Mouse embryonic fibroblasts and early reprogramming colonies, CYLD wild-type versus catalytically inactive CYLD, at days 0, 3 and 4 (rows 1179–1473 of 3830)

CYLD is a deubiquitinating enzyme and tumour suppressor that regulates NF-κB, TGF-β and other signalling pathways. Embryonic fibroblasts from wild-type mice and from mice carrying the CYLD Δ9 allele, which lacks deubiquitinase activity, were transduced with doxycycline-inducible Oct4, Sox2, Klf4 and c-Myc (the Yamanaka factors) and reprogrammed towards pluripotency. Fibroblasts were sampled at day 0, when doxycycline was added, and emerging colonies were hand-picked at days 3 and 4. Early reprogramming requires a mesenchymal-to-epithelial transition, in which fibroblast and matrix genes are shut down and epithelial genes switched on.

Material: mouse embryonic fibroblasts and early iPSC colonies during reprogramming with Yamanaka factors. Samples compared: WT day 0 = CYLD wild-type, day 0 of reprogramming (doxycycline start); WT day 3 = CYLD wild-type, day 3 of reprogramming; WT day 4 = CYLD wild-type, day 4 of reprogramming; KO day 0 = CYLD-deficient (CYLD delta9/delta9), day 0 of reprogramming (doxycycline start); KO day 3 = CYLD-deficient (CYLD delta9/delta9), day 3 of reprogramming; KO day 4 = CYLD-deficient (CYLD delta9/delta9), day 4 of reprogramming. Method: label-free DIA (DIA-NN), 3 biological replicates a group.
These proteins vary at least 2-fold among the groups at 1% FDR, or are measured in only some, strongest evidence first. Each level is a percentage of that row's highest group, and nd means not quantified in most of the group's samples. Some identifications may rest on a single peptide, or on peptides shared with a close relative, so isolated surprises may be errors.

symbol	protein	WT day 0	WT day 3	WT day 4	KO day 0	KO day 3	KO day 4
Trex1	Three-prime repair exonuclease 1	64	19	29	100	71	46
Cers2	Ceramide synthase 2	86	30	37	100	69	70
Alg8	Dolichyl pyrophosphate Glc1Man9GlcNAc2 alpha-1,3-glucosyltransferase	nd	nd	nd	100	33	21
Tmf1	TATA element modulatory factor	73	34	36	100	47	41
Gspt2/Gspt1	Eukaryotic peptide chain release factor GTP-binding subunit ERF3B	56	100	92	30	63	68
Plscr3	Phospholipid scramblase 3	41	34	33	100	65	48
Mex3c	RNA-binding E3 ubiquitin-protein ligase MEX3C	100	88	96	27	35	39
Tubb2a	Tubulin beta-2A chain	52	64	100	29	74	60
Mrps25	Small ribosomal subunit protein mS25	33	59	65	53	82	100
Dnajc10	DnaJ homolog subfamily C member 10	54	37	40	100	60	56
Wwp2	NEDD4-like E3 ubiquitin-protein ligase WWP2	100	81	80	70	24	49
Rrp36	Ribosomal RNA processing protein 36 homolog	35	55	42	57	81	100
Dicer1	Endoribonuclease Dicer	61	100	97	34	52	51
Mb21d2	Nucleotidyltransferase MB21D2	nd	100	68	nd	25	18
Ilkap	Integrin-linked kinase-associated serine/threonine phosphatase 2C	96	97	100	37	43	45
Ubap2l	Ubiquitin-associated protein 2-like	100	72	77	82	40	36
Nherf1	Na(+)/H(+) exchange regulatory cofactor NHE-RF1	42	59	100	30	48	44
Lzic	Protein LZIC	88	100	83	25	46	48
Atp6v1f	V-type proton ATPase subunit F	nd	31	36	100	62	49
Septin1	Septin-1	50	49	34	56	76	100
Chchd7	Coiled-coil-helix-coiled-coil-helix domain-containing protein 7	56	38	37	100	66	61
Mindy1	Ubiquitin carboxyl-terminal hydrolase MINDY-1	41	87	100	37	55	40
Sec24d	Sec24-related gene family, member D (S. cerevisiae)	100	61	87	53	46	30
Lamp1	Lysosome-associated membrane glycoprotein 1	40	28	49	100	92	69
Gne	Bifunctional UDP-N-acetylglucosamine 2-epimerase/N-acetylmannosamine kinase	55	100	99	35	87	92
Cgrrf1	Cell growth regulator with RING finger domain protein 1	99	nd	20	100	nd	34
Ssbp1	Single-stranded DNA-binding protein, mitochondrial	30	61	49	57	90	100
Nol9	Polynucleotide 5'-hydroxyl-kinase NOL9	34	64	50	53	88	100
Mipep	Mitochondrial intermediate peptidase	36	62	49	44	93	100
Mapk9	Mitogen-activated protein kinase 9	100	68	77	32	35	33
Fam111a	Serine protease FAM111A	51	44	27	100	52	54
Myorg	Myogenesis-regulating glycosidase	36	68	70	26	87	100
Samd4a	Protein Smaug homolog 1	100	54	59	62	38	37
Erp44	Endoplasmic reticulum resident protein 44	59	30	40	100	61	52
Fndc3a	Fibronectin type-III domain-containing protein 3A	68	27	45	100	49	43
Ephb3/Ephb4/Ephb2/…	Ephrin type-B receptor 3	66	35	38	100	65	61
Suv39h1	Histone-lysine N-methyltransferase SUV39H1	29	52	33	38	68	100
Mthfsd	Methenyltetrahydrofolate synthase domain-containing protein	100	85	78	57	32	29
Fam83h	Protein FAM83H	45	67	57	23	75	100
Gtf2h2	General transcription factor IIH subunit 2	31	76	81	52	90	100
Plod2	Procollagen-lysine,2-oxoglutarate 5-dioxygenase 2	55	33	40	100	50	47
Otogl	Otogelin-like protein	100	17	38	47	30	18
Kdm1a	Lysine-specific histone demethylase 1A	39	66	66	55	89	100
Ptpn12	Tyrosine-protein phosphatase non-receptor type 12	100	64	75	50	37	37
Uqcc2	Ubiquinol-cytochrome c reductase complex assembly factor 2	27	55	55	66	100	92
Rab7a	Ras-related protein Rab-7a	59	38	47	100	65	66
Uba3	NEDD8-activating enzyme E1 catalytic subunit	100	88	89	37	50	50
Spag9	C-Jun-amino-terminal kinase-interacting protein 4	87	80	100	52	41	35
Gpat3/Gpat4	Glycerol-3-phosphate acyltransferase 3	71	25	33	100	47	50
Baiap2l1	BAR/IMD domain-containing adapter protein 2-like 1	33	100	84	30	74	91
Anp32e	Acidic leucine-rich nuclear phosphoprotein 32 family member E	31	100	81	27	54	64
Rimoc1	RAB7A-interacting MON1-CCZ1 complex subunit 1	67	68	100	36	31	29
Afg2b	ATPase family gene 2 protein homolog B	92	87	94	28	74	100
Decr2	Peroxisomal 2,4-dienoyl-CoA reductase [(3E)-enoyl-CoA-producing]	61	29	34	100	48	34
Pdia6	Protein disulfide-isomerase A6	80	38	39	100	58	54
Acox1	Peroxisomal acyl-coenzyme A oxidase 1	100	21	34	98	35	33
Dock11	Dedicator of cytokinesis protein 11	54	75	100	29	43	39
Cbr1	Carbonyl reductase [NADPH] 1	47	95	100	30	56	52
Golga5	Golgin subfamily A member 5	63	36	40	100	53	52
Nqo1	NAD(P)H dehydrogenase [quinone] 1	100	60	91	39	26	24
Creld2	Protein disulfide isomerase Creld2	48	32	38	100	55	53
Cdk2	Cyclin-dependent kinase 2	100	94	79	32	61	59
Sfn/Ywhag/Ywhae/…	14-3-3 protein sigma	36	100	88	25	47	35
Rras2	Ras-related protein R-Ras2	60	35	39	100	60	56
Timm50	Mitochondrial import inner membrane translocase subunit TIM50	39	64	62	70	92	100
Gripap1	GRIP1-associated protein 1	62	78	100	33	42	42
Hsp90b1	Endoplasmin	70	39	38	100	66	59
Tpm3/Tpm1/Tpm2	Tropomyosin alpha-3 chain	22	28	30	100	22	16
Gmfb	Glia maturation factor beta	56	79	100	38	49	42
Jam3	Junctional adhesion molecule C	71	29	25	100	59	40
Msto1	Protein misato homolog 1	55	93	100	31	63	63
Hmces	Abasic site processing protein HMCES	43	100	92	31	39	45
Gsr	Glutathione reductase, mitochondrial	35	98	100	39	60	49
Hspa5	Endoplasmic reticulum chaperone BiP	65	38	38	100	58	52
Tjap1	Tight junction-associated protein 1	100	66	71	46	39	34
Gm5592	Uncharacterized protein C2orf78 homolog	36	45	42	70	100	96
Coro2a	Coronin-2A	83	30	24	100	35	24
Rrbp1	Ribosome-binding protein 1	58	31	34	100	48	37
Nnt	NAD(P) transhydrogenase, mitochondrial	70	31	40	100	80	65
Maged1	Melanoma-associated antigen D1	100	56	60	60	38	31
Clip2	CAP-Gly domain-containing linker protein 2	100	51	60	69	42	35
Jade1	Protein Jade-1	100	60	26	80	63	69
Casp6	Caspase-6	100	41	63	23	33	31
Tiprl	TIP41-like protein	51	86	100	24	65	62
Ndufa4	Cytochrome c oxidase subunit NDUFA4	60	36	28	100	78	54
Ppme1	Protein phosphatase methylesterase 1	84	78	100	36	34	34
Rala	Ras-related protein Ral-A	54	36	39	100	50	47
Phf21a	PHD finger protein 21A	nd	nd	20	100	65	43
Smarcd3	SWI/SNF-related matrix-associated actin-dependent regulator of chromatin subfamily D member 3	100	39	50	92	41	17
Sh3bgrl	Adapter Sh3bgrl	100	55	68	32	30	21
Calu	Calumenin	31	21	17	100	48	32
Glmp	Glycosylated lysosomal membrane protein	53	32	47	100	79	68
Ethe1	Persulfide dioxygenase ETHE1, mitochondrial	40	35	39	100	89	75
P3h3	Prolyl 3-hydroxylase 3	90	24	36	100	59	39
Dip2b	Disco-interacting protein 2 homolog B	49	68	100	34	38	36
Dctd	Deoxycytidylate deaminase	47	100	84	30	35	41
Nubp2	Cytosolic Fe-S cluster assembly factor NUBP2	82	86	100	31	54	77
Rps15	Small ribosomal subunit protein uS19	100	84	86	56	46	41
Procr	Endothelial protein C receptor	27	33	52	100	34	32
Tmem175	Endosomal/lysosomal proton channel TMEM175	nd	19	30	100	75	42
Erbin	Erbin	85	42	59	100	37	35
Clic4	Chloride intracellular channel protein 4	82	76	100	48	41	36
Ywhah	14-3-3 protein eta	87	90	100	61	42	36
Vav2	Guanine nucleotide exchange factor VAV2	20	74	100	nd	65	80
Slc11a2	Natural resistance-associated macrophage protein 2	65	35	32	100	79	66
Hint1	Adenosine 5'-monophosphoramidase HINT1	34	100	88	19	33	36
Abhd12	Lysophosphatidylserine lipase ABHD12	75	27	34	100	48	43
Lrrc15	Leucine-rich repeat-containing protein 15	50	23	19	100	52	22
Pus10	tRNA pseudouridine synthase Pus10	56	83	100	33	61	62
Tmem63a	Mechanosensitive cation channel TMEM63A	93	32	41	100	58	54
Srprb	Signal recognition particle receptor subunit beta	76	32	47	100	61	59
Akt1	RAC-alpha serine/threonine-protein kinase	72	92	100	34	71	80
Dysf	Dysferlin	83	26	44	100	63	50
Usp5	Ubiquitin carboxyl-terminal hydrolase 5	66	89	100	36	48	48
Amfr	E3 ubiquitin-protein ligase AMFR	72	32	33	100	36	41
Aars2	Alanine--tRNA ligase, mitochondrial	34	69	60	85	87	100
Syde1	Rho GTPase-activating protein SYDE1	100	nd	16	55	nd	nd
Gnai2	Guanine nucleotide-binding protein G(i) subunit alpha-2	53	36	37	100	56	53
Ripor1	Rho family-interacting cell polarization regulator 1	100	37	50	63	50	45
Chmp1b1/Chmp1b2	Charged multivesicular body protein 1B1	35	100	78	25	74	69
Usp24	Ubiquitin carboxyl-terminal hydrolase 24	49	100	96	36	71	75
Eno1	Alpha-enolase	49	100	91	29	34	31
Osgep	tRNA N6-adenosine threonylcarbamoyltransferase	82	94	100	37	66	64
Clcc1	Chloride channel CLIC-like protein 1	59	32	31	100	44	45
Ptgr2	Prostaglandin reductase 2	nd	100	80	nd	21	47
Iba57	Iron-sulfur cluster assembly factor IBA57, mitochondrial	24	71	84	51	87	100
Lars1	Leucine--tRNA ligase, cytoplasmic	53	91	100	41	74	68
Gabarap	Gamma-aminobutyric acid receptor-associated protein	100	62	67	77	31	35
Ccdc167	Coiled-coil domain-containing protein 167	52	30	34	100	52	58
Tbc1d8b	TBC1 domain family member 8B	100	51	70	40	42	26
Shmt2	Serine hydroxymethyltransferase, mitochondrial	37	69	65	52	100	97
Pa2g4	Proliferation-associated protein 2G4	44	100	85	34	68	61
Btf3l4	Transcription factor BTF3 homolog 4	95	100	98	45	53	39
Hltf	Helicase-like transcription factor	48	79	100	32	55	53
Tmprss13	Transmembrane protease serine 13	100	22	nd	nd	nd	nd
Txnrd1	Thioredoxin reductase 1, cytoplasmic	93	97	100	44	37	29
Qpctl	Glutaminyl-peptide cyclotransferase-like protein	19	58	49	100	98	81
Plat	Tissue-type plasminogen activator	59	26	22	100	64	22
Cpm	Carboxypeptidase M	nd	36	39	nd	77	100
Raf1	RAF proto-oncogene serine/threonine-protein kinase	56	88	100	34	65	64
Pebp1	Phosphatidylethanolamine-binding protein 1	75	97	100	28	40	35
Bola2	BolA-like protein 2	25	100	92	17	56	51
Ddah1	N(G),N(G)-dimethylarginine dimethylaminohydrolase 1	80	90	100	54	48	30
Nrp2	Neuropilin-2	53	33	25	100	55	47
Ube2q2	Ubiquitin-conjugating enzyme E2 Q2	100	88	71	nd	25	33
Usp46	Ubiquitin carboxyl-terminal hydrolase 46	65	18	36	100	67	38
Plxdc2	Plexin domain-containing protein 2	58	29	35	100	70	56
Eif6	Eukaryotic translation initiation factor 6	37	96	100	46	76	74
Dnph1	5-hydroxymethyl-dUMP N-hydrolase	34	99	100	32	36	48
Rdx	Radixin	96	100	100	64	44	41
Prkca/Prkcb	Protein kinase C alpha type	100	32	51	85	37	46
Mia2	Melanoma inhibitory activity protein 2	67	37	43	100	50	48
Adk	Adenosine kinase	100	76	84	36	50	53
Knop1	Lysine-rich nucleolar protein 1	41	54	42	50	73	100
Dnmbp	Dynamin-binding protein	79	83	100	42	25	39
Dus3l	tRNA-dihydrouridine(47) synthase [NAD(P)(+)]-like	49	100	100	36	53	66
Pdap1	28 kDa heat- and acid-stable phosphoprotein	66	100	96	49	39	35
Pwp2	Periodic tryptophan protein 2 homolog	36	53	52	43	94	100
Ccdc88a	Girdin	100	74	79	69	39	45
Ctsc	Dipeptidyl peptidase 1	30	70	85	50	100	82
Slc27a1/Slc27a4	Long-chain fatty acid transport protein 1	100	20	32	74	43	46
Eps8	Epidermal growth factor receptor kinase substrate 8	100	44	50	76	44	39
Prkcsh	Glucosidase 2 subunit beta	55	35	38	100	59	56
Nudt4	Diphosphoinositol polyphosphate phosphohydrolase 2	43	98	100	29	53	63
Wdr12	Ribosome biogenesis protein WDR12	38	63	63	47	87	100
Crtap	Cartilage-associated protein	71	31	33	100	68	44
Acaa1a	3-ketoacyl-CoA thiolase A, peroxisomal	57	32	41	100	56	51
Apbb1	Amyloid beta precursor protein binding family B member 1	78	24	30	100	31	31
Dnajb11	DnaJ homolog subfamily B member 11	52	35	42	100	63	61
Adh5	Alcohol dehydrogenase class-3	38	100	87	30	52	46
Aldh18a1	Delta-1-pyrroline-5-carboxylate synthase	34	57	60	57	100	90
Map2k1/Map2k2	Dual specificity mitogen-activated protein kinase kinase 1	71	76	100	30	51	55
Dnaja3	DnaJ homolog subfamily A member 3, mitochondrial	37	62	59	54	94	100
Pdcd2	Programmed cell death protein 2	52	100	94	32	56	47
Gapdh	Glyceraldehyde-3-phosphate dehydrogenase	42	89	100	30	63	57
Chmp2b	Charged multivesicular body protein 2b	46	100	94	34	56	54
Baz1a	Bromodomain adjacent to zinc finger domain protein 1A	36	50	49	43	78	100
Aldh1l2	Mitochondrial 10-formyltetrahydrofolate dehydrogenase	82	21	33	100	79	37
Ca13	Carbonic anhydrase 13	39	100	95	38	60	53
St3gal2	CMP-N-acetylneuraminate-beta-galactosamide-alpha-2,3-sialyltransferase 2	57	nd	nd	100	40	25
Crkl	Crk-like protein	68	77	100	38	49	48
Slc6a6	Sodium- and chloride-dependent taurine transporter	92	34	47	100	45	54
Wdr53	WD repeat-containing protein 53	70	87	100	30	37	51
Rnps1	RNA-binding protein with serine-rich domain 1	34	60	53	87	100	99
Nfic	Nuclear factor 1 C-type	100	31	36	95	47	43
Smpd2	Sphingomyelin phosphodiesterase 2	52	39	37	100	77	63
Ncl	Nucleolin	38	81	75	63	92	100
Cttnbp2nl	CTTNBP2 N-terminal-like protein	100	54	73	70	45	40
Tacc1	Transforming acidic coiled-coil-containing protein 1	97	45	40	100	70	68
Stxbp2	Syntaxin-binding protein 2	31	69	100	48	42	45
Plin3	Perilipin-3	62	76	100	39	54	41
Pdia4	Protein disulfide-isomerase A4	68	36	36	100	59	50
Papss1	Bifunctional 3'-phosphoadenosine 5'-phosphosulfate synthase 1	84	78	100	40	40	39
Naa25	N-alpha-acetyltransferase 25, NatB auxiliary subunit	55	96	100	40	49	50
Kif1b	Kinesin-like protein KIF1B	58	87	100	34	55	60
Hax1	HCLS1-associated protein X-1	30	77	71	46	78	100
Erlec1	Endoplasmic reticulum lectin 1	88	24	38	100	57	48
Cdk17	Cyclin-dependent kinase 17	100	28	42	45	51	59
Cst3	Cystatin-C	37	53	65	68	100	100
Ehbp1l1	EH domain-binding protein 1-like protein 1	100	54	65	53	44	38
Stx8	Syntaxin-8	78	34	44	100	62	58
Tmem50a	Transmembrane protein 50A	34	39	33	100	54	53
Ctnnal1	Alpha-catulin	20	90	100	nd	65	73
Mrps30	Large ribosomal subunit protein mL65	41	56	58	51	90	100
Ddx31	ATP-dependent DNA helicase DDX31	37	68	66	39	87	100
Abl1	Tyrosine-protein kinase ABL1	100	48	34	56	24	nd
Ppp4r3b	Serine/threonine-protein phosphatase 4 regulatory subunit 3B	100	78	75	72	42	30
Bcr	Breakpoint cluster region protein	88	86	100	36	52	55
Ahnak	AHNAK nucleoprotein (desmoyokin)	60	36	40	100	38	37
Sulf2	Extracellular sulfatase Sulf-2	47	40	30	100	70	74
Pum3	Pumilio homolog 3	40	50	46	51	85	100
Ubfd1	Ubiquitin domain-containing protein UBFD1	66	100	98	32	41	36
Otud7b	OTU domain-containing protein 7B	82	85	100	33	44	49
Vmp1	Vacuole membrane protein 1	39	42	45	100	77	70
Sec62	Translocation protein SEC62	81	29	37	100	57	53
Dnaja1	DnaJ homolog subfamily A member 1	64	100	98	40	80	97
Pbxip1	Pre-B-cell leukemia transcription factor-interacting protein 1	67	32	32	100	46	25
Gphn	Gephyrin	68	100	97	39	49	46
Rfk	Riboflavin kinase	57	89	100	28	74	85
Ppp2r2a	Serine/threonine-protein phosphatase 2A 55 kDa regulatory subunit B alpha isoform	62	80	100	37	53	50
Col4a3	Collagen alpha-3(IV) chain	48	34	31	100	79	42
Col18a1	Collagen alpha-1(XVIII) chain	60	25	36	100	80	44
Grem2	Gremlin-2	80	nd	31	100	41	26
Ormdl1/Ormdl2	ORM1-like protein 1	38	66	57	71	91	100
Chid1	Chitinase domain-containing protein 1	74	31	38	100	63	54
Reep1	Receptor expression-enhancing protein 1	nd	92	100	29	81	100
Trip6	Thyroid receptor-interacting protein 6	56	72	100	36	53	55
Vps25	Vacuolar protein-sorting-associated protein 25	53	89	100	33	70	63
Epcam	Epithelial cell adhesion molecule	nd	45	100	nd	28	25
Eif2b3	Eukaryotic translation initiation factor 2B, subunit 3	81	93	100	38	60	67
Vps4b	Vacuolar protein sorting-associated protein 4B	55	100	97	36	62	67
Acadsb	Short/branched chain specific acyl-CoA dehydrogenase, mitochondrial	36	40	44	75	100	87
Rnh1	Ribonuclease inhibitor	37	69	100	30	47	43
Lyplal1	Lysophospholipase-like protein 1	39	95	100	33	67	71
Prpsap1	Phosphoribosyl pyrophosphate synthase-associated protein 1	50	94	100	26	58	52
Sestd1	SEC14 domain and spectrin repeat-containing protein 1	74	37	44	100	39	34
Shc4	SHC-transforming protein 4	23	26	32	100	38	43
Q3UE31	Uncharacterized protein KIAA0930 homolog	43	100	98	29	88	82
Ndufb5	NADH dehydrogenase [ubiquinone] 1 beta subcomplex subunit 5, mitochondrial	72	37	41	100	63	68
Slc25a33	Solute carrier family 25 member 33	37	51	55	45	84	100
Eif4b	Eukaryotic translation initiation factor 4B	64	94	100	40	40	39
Eml4	Echinoderm microtubule-associated protein-like 4	61	100	93	36	52	54
Hif1an	Hypoxia-inducible factor 1-alpha inhibitor	81	77	100	34	42	44
Stx12	Syntaxin-12	58	36	40	100	52	44
C2cd2	C2 domain-containing protein 2	79	33	29	100	50	50
S100a10	Protein S100-A10	48	29	31	100	66	42
Me2	NAD-dependent malic enzyme, mitochondrial	37	60	74	58	96	100
Etf1	Eukaryotic peptide chain release factor subunit 1	78	84	100	37	49	47
Cd80	T-lymphocyte activation antigen CD80	74	nd	22	100	44	50
Sdcbp2	Syntenin-2	nd	28	100	86	33	29
Hmgb1	High mobility group protein B1	100	95	85	56	34	37
Mrps7	Small ribosomal subunit protein uS7m	39	60	61	59	87	100
Mrpl39	Large ribosomal subunit protein mL39	41	54	53	52	91	100
Ndufs7	NADH dehydrogenase [ubiquinone] iron-sulfur protein 7, mitochondrial	76	38	38	100	72	70
Ndufa8	NADH dehydrogenase [ubiquinone] 1 alpha subcomplex subunit 8	93	29	36	100	69	66
Ppp2r1b	Serine/threonine-protein phosphatase 2A 65 kDa regulatory subunit A beta isoform	42	100	66	25	67	71
Gm55359	Complex1_LYR_dom domain-containing protein	37	54	59	50	93	100
Dmd	Dystrophin	100	64	70	33	32	29
Cbr4	3-oxoacyl-[acyl-carrier-protein] reductase	32	44	55	74	100	79
Msn	Moesin	100	70	88	79	47	33
Slc39a7	Zinc transporter SLC39A7	86	23	40	100	63	55
Eif4a1	Eukaryotic initiation factor 4A-I	64	87	100	34	69	83
Pdxk	Pyridoxal kinase	100	94	90	34	42	35
Ndufs4	NADH dehydrogenase [ubiquinone] iron-sulfur protein 4, mitochondrial	84	32	35	100	58	58
Tmem70	Transmembrane protein 70, mitochondrial	21	37	36	34	100	80
Abi2/Abi1	Abl interactor 2	85	84	100	38	66	60
Mpi	Mannose-6-phosphate isomerase	21	89	100	23	34	23
Surf4	Surfeit locus protein 4	64	29	29	100	75	53
Uhrf2/Uhrf1	E3 ubiquitin-protein ligase UHRF2	40	53	35	54	83	100
Tubb5/Tubb2a/Tubb2b/…	Tubulin beta-5 chain	64	85	100	29	57	59
Tasor2	Protein TASOR 2	34	53	44	33	72	100
Psmg4	Proteasome assembly chaperone 4	27	100	79	nd	53	48
Tmem87b	Transmembrane protein 87B	nd	29	28	32	100	68
Vps51	Vacuolar protein sorting-associated protein 51 homolog	48	88	100	35	70	62
Ndufa11	NADH dehydrogenase [ubiquinone] 1 alpha subcomplex subunit 11	81	36	29	100	86	69
Eci1	Enoyl-CoA delta isomerase 1, mitochondrial	34	54	72	79	100	93
Bst2	Bone marrow stromal antigen 2	nd	20	22	59	100	49
Slit1/Slit2	Slit homolog 1 protein	33	nd	21	100	56	nd
Ipo8	Importin-8	67	70	100	32	58	62
Ipo7	Importin-7	49	100	97	36	53	58
Carhsp1	Calcium-regulated heat stable protein 1	66	84	100	33	93	89
Rhob	Rho-related GTP-binding protein RhoB	83	35	35	100	55	54
Map6	Microtubule-associated protein 6	78	87	100	43	44	38
Zc3h6	Zinc finger CCCH domain-containing protein 6	50	nd	100	24	27	22
Pdcl3	Phosducin-like protein 3	100	75	68	36	41	37
Zc2hc1a	Zinc finger C2HC domain-containing protein 1A	100	85	99	39	42	37
F13a1	Coagulation factor XIII A chain	66	20	29	87	69	100
Gpn1	GPN-loop GTPase 1	77	98	100	25	42	56
Ndufa10	NADH dehydrogenase [ubiquinone] 1 alpha subcomplex subunit 10, mitochondrial	73	47	38	100	71	74
Fbxo22	F-box only protein 22	67	93	100	15	47	50
Hip1r	Huntingtin-interacting protein 1-related protein	46	100	85	31	44	53
Gstm2	Glutathione S-transferase Mu 2	100	37	73	27	37	23
Spag7	Sperm-associated antigen 7	56	100	89	30	27	35
Ipo5	Importin-5	50	100	90	30	40	39
Timp2	Metalloproteinase inhibitor 2	100	23	36	97	35	36